== Protein levels in rat heart primordium before and after heartbeat onset and in the E11 heart tube [1-227 of 1595] ==

Heart primordia were taken from Wistar rat embryos at embryonic day 10.0 and classed as before or just after heartbeat onset by shape, a flat versus a convex, thickened centre, without directly observing beating. Primitive heart tubes from embryonic day 11.0 represent the next stage, when sarcomeres with Z-lines first appear. Each sample pooled tissue from several embryos.

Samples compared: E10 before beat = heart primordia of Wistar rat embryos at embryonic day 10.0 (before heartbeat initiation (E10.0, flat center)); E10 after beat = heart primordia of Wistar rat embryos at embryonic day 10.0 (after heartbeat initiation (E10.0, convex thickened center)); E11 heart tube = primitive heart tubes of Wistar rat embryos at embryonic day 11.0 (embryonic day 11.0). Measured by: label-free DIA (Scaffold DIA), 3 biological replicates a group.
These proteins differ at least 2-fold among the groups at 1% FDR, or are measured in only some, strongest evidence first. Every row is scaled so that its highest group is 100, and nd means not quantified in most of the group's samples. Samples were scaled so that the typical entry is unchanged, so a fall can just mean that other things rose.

gene name	protein name	E10 before beat	E10 after beat	E11 heart tube
Myl2	Myosin regulatory light chain 2, ventricular/cardiac muscle isoform	nd	<1	100
Synpo2l	Synaptopodin 2-like	<1	<1	100
Myom1	Myomesin 1	<1	<1	100
Hbe1	Epsilon 1 globin	<1	<1	100
Hbg1	Epsilon 3 globin	<1	<1	100
Hspb2	Heat shock protein beta-2	<1	<1	100
Ttn	Cardiac titin fetal N2BA PEVK isoform	<1	<1	100
Mybpc3	Myosin-binding protein C, cardiac-type	<1	<1	100
Myh7	Myosin-7	<1	1	100
Nebl	Nebulette	<1	2	100
Tnni3	Troponin I, cardiac muscle	nd	<1	100
Trim55	Tripartite motif-containing protein 55	<1	<1	100
Myl3	Myosin light chain 3	<1	1	100
Myh6	Myosin-6	<1	2	100
Obscn	Non-specific serine/threonine protein kinase	<1	<1	100
Srl	Sarcalumenin	<1	<1	100
Hbz	Hemoglobin subunit zeta	nd	<1	100
Myl7	Myosin light chain 7	<1	2	100
Csrp3	Cysteine and glycine-rich protein 3	<1	1	100
Map7d3	MAP7 domain-containing 3	100	52	<1
Actn2	Actinin alpha 2	1	3	100
Ldb3	LIM domain-binding 3	<1	1	100
LOC100911101	Leucine-rich repeat-containing 10 (Predicted)	<1	1	100
Cpne6	Copine 6	<1	<1	100
Tnni1	Troponin I, slow skeletal muscle	1	3	100
Alpk3	Alpha-kinase 3	<1	<1	100
Hcn4	Potassium/sodium hyperpolarization-activated cyclic nucleotide-gated channel 4	<1	2	100
Alpk2	Alpha-kinase 2	nd	<1	100
Sh3bgr	SH3 domain-binding glutamate-rich protein	1	2	100
Tnnc1	Cardiac troponin C	1	3	100
Mylk3	Myosin light chain kinase 3	2	4	100
Vsnl1	Visinin-like protein 1	nd	<1	100
Slc8a1	Sodium/calcium exchanger 1	<1	2	100
Txlnb	Taxilin beta	<1	2	100
Myl4	Myosin light chain 4	2	3	100
Ccdc88c	Coiled-coil domain-containing 88C	89	100	<1
Ryr2	Ryanodine receptor 2	<1	1	100
D3Z874	Uncharacterized protein	nd	<1	100
Unc45b	Protein unc-45 homolog B	1	3	100
Palm2	Paralemmin 2	3	5	100
Smyd1	RCG56113, isoform CRA_a	3	5	100
Tnnt2	Troponin T, cardiac muscle	2	4	100
Dnmt3b	DNA (cytosine-5-)-methyltransferase	100	77	1
Pnmt	Phenylethanolamine N-methyltransferase	2	3	100
Myo18b	Myosin XVIIIb	<1	<1	100
Ccdc141	Coiled-coil domain-containing protein 141	1	5	100
Gyg1	Glycogenin-1	3	4	100
Cap2	Adenylyl cyclase-associated protein 2	2	3	100
Arhgap23	Rho GTPase-activating protein 23	<1	<1	100
Filip1	Filamin-A-interacting protein 1	<1	2	100
Klhl41	Kelch-like protein 41	nd	<1	100
Trim54	Tripartite motif-containing protein 54	nd	<1	100
Cacna1c	Voltage-dependent L-type calcium channel subunit alpha-1C	nd	<1	100
Nexn	Nexilin	3	6	100
Synpo2	Synaptopodin-2	<1	1	100
Cacna2d2	Voltage-dependent calcium channel subunit alpha-2/delta-2	nd	<1	100
Hrc	Histidine rich calcium binding protein, isoform CRA_b	nd	<1	100
Ehbp1l1	EH domain-binding protein 1-like 1	1	2	100
Myzap	Myocardial zonula adherens protein	2	4	100
Pde4d	3',5'-cyclic-AMP phosphodiesterase 4D	1	3	100
Jph2	Junctophilin-2	1	nd	100
Lmod1	Leiomodin-1	1	2	100
Pygm	Glycogen phosphorylase, muscle form	4	4	100
Greb1l	GREB1-like retinoic acid receptor coactivator	98	100	2
Grb14	Growth factor receptor-bound protein 14	<1	1	100
Camkv	CaM kinase-like vesicle-associated protein	72	100	4
Klhl31	Kelch-like family member 31	nd	<1	100
Dpp4	Dipeptidyl peptidase 4	100	75	<1
Mtus1	Microtubule-associated tumor suppressor 1 homolog	3	5	100
Ophn1	Oligophrenin-1	2	3	100
Ca4	Carbonic anhydrase 4	100	80	3
Sorbs2	Sorbin and SH3 domain-containing protein 2	1	3	100
Mpped2	Metallophosphoesterase MPPED2	2	5	100
Fabp3	Fatty acid-binding protein, heart	7	7	100
Tpm1	Tropomyosin alpha-1 chain	7	8	100
Fhl2	Four and a half LIM domains protein 2	4	4	100
Ak1	Adenylate kinase isoenzyme 1	6	7	100
Mical2	[F-actin]-monooxygenase MICAL2	<1	1	100
Cpeb4	Cytoplasmic polyadenylation element-binding protein 4	2	19	100
Hspb1	Heat shock protein beta-1	6	6	100
Arg2	Arginase-2, mitochondrial	84	100	1
Crip2	Cysteine-rich protein 2	3	3	100
Ddah1	N(G),N(G)-dimethylarginine dimethylaminohydrolase 1	8	8	100
Foxc1	Forkhead box C1	99	100	5
Gmpr	GMP reductase 1	5	7	100
Fermt1	Fermitin family member 1	99	100	2
Capn6	Calpain-6	6	7	100
Vnn1	Vanin 1	<1	2	100
Stra6	Receptor for retinol uptake STRA6	100	97	3
Popdc1	Popeye domain-containing protein 1	2	3	100
Tmod1	Tropomodulin-1	4	4	100
Atp1b1	Sodium/potassium-transporting ATPase subunit beta-1	7	6	100
Ppp1r3d	Protein phosphatase 1 regulatory subunit	3	7	100
Cnn1	Calponin-1	6	8	100
Kcnj5	G protein-activated inward rectifier potassium channel 4	2	nd	100
Cpt1b	Carnitine O-palmitoyltransferase 1, muscle isoform	1	<1	100
Cspg4	Chondroitin sulfate proteoglycan 4	<1	<1	100
Htra1	Serine protease HTRA1	4	3	100
Smarcd3	RCG24403, isoform CRA_a	7	9	100
L1td1	LINE-1 type transposase domain-containing 1	100	78	3
Acss1	Acetyl-coenzyme A synthetase	2	nd	100
Rab27a	Ras-related protein Rab-27A	6	7	100
Inpp5a	Inositol polyphosphate-5-phosphatase A	4	4	100
Dysf	Dysferlin	4	7	100
Acta2	Actin, aortic smooth muscle	3	6	100
Tgm2	Protein-glutamine gamma-glutamyltransferase 2	5	5	100
Arhgap31	Cdc42 GTPase-activating protein (Predicted)	6	10	100
Hspb7	Heat shock protein beta-7	nd	<1	100
Gucy1a1	Guanylate cyclase soluble subunit alpha-1	2	3	100
Svil	Supervillin	9	10	100
Shtn1	Shootin-1	94	100	<1
Trim2	Tripartite motif-containing protein 2	92	100	8
Wnt5a	Protein Wnt-5a	8	1	100
Col3a1	Collagen alpha-1(III) chain	6	7	100
Cd93	Complement component C1q receptor	2	nd	100
Rcsd1	RCSD domain containing 1 (Predicted), isoform CRA_a	7	10	100
Lama4	Laminin subunit alpha 4	8	9	100
Tbx20	T-box 20 (Predicted), isoform CRA_d	3	5	100
Ca8	Carbonic anhydrase-related protein	nd	3	100
Tubb3	Tubulin beta-3 chain	100	99	5
Deptor	DEP domain-containing MTOR-interacting protein	100	74	4
Ndrg2	Protein NDRG2	11	5	100
Plcb4	1-phosphatidylinositol 4,5-bisphosphate phosphodiesterase beta-4	6	9	100
Gldc	Glycine cleavage system P protein	100	94	7
Smtnl2	Smoothelin-like 2	12	15	100
Afp	Alpha-fetoprotein	7	7	100
LOC103691893	Putative ERV-F(c)1 provirus ancestral Env polyprotein	3	2	100
Acot13	Acyl-CoA thioesterase 13	5	5	100
Vcam1	Vascular cell adhesion protein 1	2	1	100
Ptpn14	Tyrosine-protein phosphatase non-receptor type	100	94	4
Mcrip2	MAPK-regulated co-repressor-interacting protein 2	5	7	100
Kif1a	Kinesin-like protein KIF1A	100	85	7
Ahsp	Alpha hemoglobin-stabilizing protein	4	4	100
Tppp3	Tubulin polymerization-promoting protein family member 3	nd	2	100
Prox1	Prospero homeobox 1	3	nd	100
Sall4	Sal-like protein 4	100	91	7
Emilin2	Elastin microfibril interfacer 2	9	11	100
Flnc	Filamin-C	13	15	100
Gucy1b1	Guanylate cyclase soluble subunit beta-1	2	5	100
Cadps	Calcium-dependent secretion activator 1	5	5	100
Npr3	Atrial natriuretic peptide receptor 3	6	8	100
Tubb4a	Tubulin beta chain	100	98	9
Atp2a2	Sarcoplasmic/endoplasmic reticulum calcium ATPase 2	14	14	100
Itm2a	Integral membrane protein 2	nd	2	100
Msrb3	Peptide-methionine (R)-S-oxide reductase	4	2	100
Nos3	Nitric oxide synthase 3	3	3	100
Asb2	Ankyrin repeat and SOCS box protein 2	nd	3	100
Igf2r	Insulin-like growth factor 2 receptor	14	14	100
Ank3	Ankyrin-3	12	14	100
Dsp	Desmoplakin	12	12	100
Agl	4-alpha-glucanotransferase	9	9	100
Anxa6	Annexin A6	8	11	100
Pnma2	PNMA family member 2	100	96	8
Abra	Actin-binding Rho-activating protein	7	18	100
Lrp2	Low-density lipoprotein receptor-related protein 2	100	95	2
Abcb10	ATP-binding cassette subfamily B member 10	10	13	100
Pgm1	Phosphoglucomutase-1	12	13	100
Pdzk1	Na(+)/H(+) exchange regulatory cofactor NHE-RF3	100	61	5
Pls1	Plastin 1	94	100	9
Prkaa2	5'-AMP-activated protein kinase catalytic subunit alpha-2	7	9	100
Slit3	Slit homolog 3 protein	7	9	100
Speg	Striated muscle-specific serine/threonine-protein kinase	11	13	100
Mef2a	Myocyte-specific enhancer factor 2A	4	7	100
Myl9	Myosin regulatory light polypeptide 9	13	15	100
Slc25a21	Mitochondrial 2-oxodicarboxylate carrier	nd	3	100
Fam210b	Family with sequence similarity 210, member B	4	nd	100
Peli2	E3 ubiquitin-protein ligase pellino homolog	82	100	6
LOC100361087	Carboxyl-terminal PDZ ligand of neuronal nitric oxide synthase protein	6	19	100
Myo18a	Unconventional myosin-XVIIIa	14	17	100
Pdlim3	PDZ and LIM domain protein 3	10	9	100
Cdkn1c	CDKI protein long isoform	11	14	100
Fhod3	Formin homology 2 domain-containing 3	2	4	100
Vcan	Versican core protein	13	15	100
Rtn2	Reticulon-2	10	12	100
Dcaf6	DDB1 and CUL4-associated factor 6	5	8	100
Arhgap6	Rho GTPase-activating protein 6	nd	3	100
Prtg	Protogenin	100	96	10
Pcdh7	Protocadherin 7	8	10	100
Cavin1	Caveolae-associated protein 1	12	13	100
Cdh1	Cadherin-1	100	86	8
Hcfc2	Host cell factor 2	3	5	100
Slc25a37	Mitoferrin-1	8	10	100
Pfkp	ATP-dependent 6-phosphofructokinase, platelet type	14	15	100
Epop	Elongin BC and polycomb repressive complex 2-associated protein	81	100	5
Tmx4	Thioredoxin domain containing 13	10	12	100
Arhgap1	Rho GTPase-activating protein 1	17	19	100
Fech	Ferrochelatase	13	12	100
Pam	Peptidylglycine alpha-amidating monooxygenase	4	5	100
Pick1	PRKCA-binding protein	5	6	100
Nfatc1	Nuclear factor of-activated T-cells 1	4	14	100
Lclat1	Lysocardiolipin acyltransferase 1	5	10	100
Ehd4	EH-domain-containing 4	14	15	100
Tet1	Methylcytosine dioxygenase TET	100	92	6
Dpysl3	Dihydropyrimidinase-related protein 3	13	15	100
Mtcl1	Microtubule crosslinking factor 1	100	99	8
Slc2a3	Solute carrier family 2, facilitated glucose transporter member 3	100	94	4
Pdlim5	PDZ and LIM domain protein 5	12	14	100
Abat	4-aminobutyrate aminotransferase, mitochondrial	90	100	12
Kit	Mast/stem cell growth factor receptor	99	100	7
Camk2d	Calcium/calmodulin-dependent protein kinase type II subunit delta	11	14	100
Icam2	Intercellular adhesion molecule 2	12	16	100
Sall2	Sal-like 2 (Drosophila) (Predicted)	100	99	11
Atp8a1	Phospholipid-transporting ATPase	8	8	100
Ccnd3	G1/S-specific cyclin-D3	9	11	100
Usp13	Ubiquitin carboxyl-terminal hydrolase	6	10	100
Pxk	PX domain-containing protein kinase-like protein	1	5	100
Ldhb	L-lactate dehydrogenase B chain	15	14	100
Vim	Vimentin	17	21	100
Nes	Nestin	17	23	100
Des	Desmin	9	9	100
Tgfb1i1	Transforming growth factor beta-1-induced transcript 1 protein	13	14	100
Pter	N-acetyltaurine hydrolase	15	14	100
Prr36	Proline-rich 36	98	100	11
Mpg	DNA-3-methyladenine glycosylase	100	91	6
Stbd1	Starch-binding domain-containing protein 1	12	13	100
Sncb	Beta-synuclein	100	90	11
Casz1	Castor zinc finger 1	9	13	100
Jup	Junction plakoglobin	15	14	100
Spint1	Serine peptidase inhibitor, Kunitz type 1	100	87	12
Gcfc2	GC-rich sequence DNA-binding factor 2	96	100	10
Rabgap1l	RAB GTPase-activating protein 1-like	8	11	100
Mical3	F-actin monooxygenase	15	15	100
N4bp3	Nedd4 binding protein 3	10	9	100
Prom1	Prominin 1	100	97	12
Hmbs	Porphobilinogen deaminase	23	20	100
Gata5	GATA-binding protein 5	17	12	100
Slit2	Slit homolog 2 protein	10	12	100

Sarcomere components, including cardiac myosin heavy and light chains, titin, cardiac myosin-binding protein C, myomesin, cardiac troponins and alpha-actinin-2, are highest in the heart tube. At E10 they are far lower, though several already rise after heartbeat onset. The pacemaker channel HCN4 follows the same pattern. Embryonic epsilon and zeta globins also peak in the heart tube, reflecting primitive blood carried within it.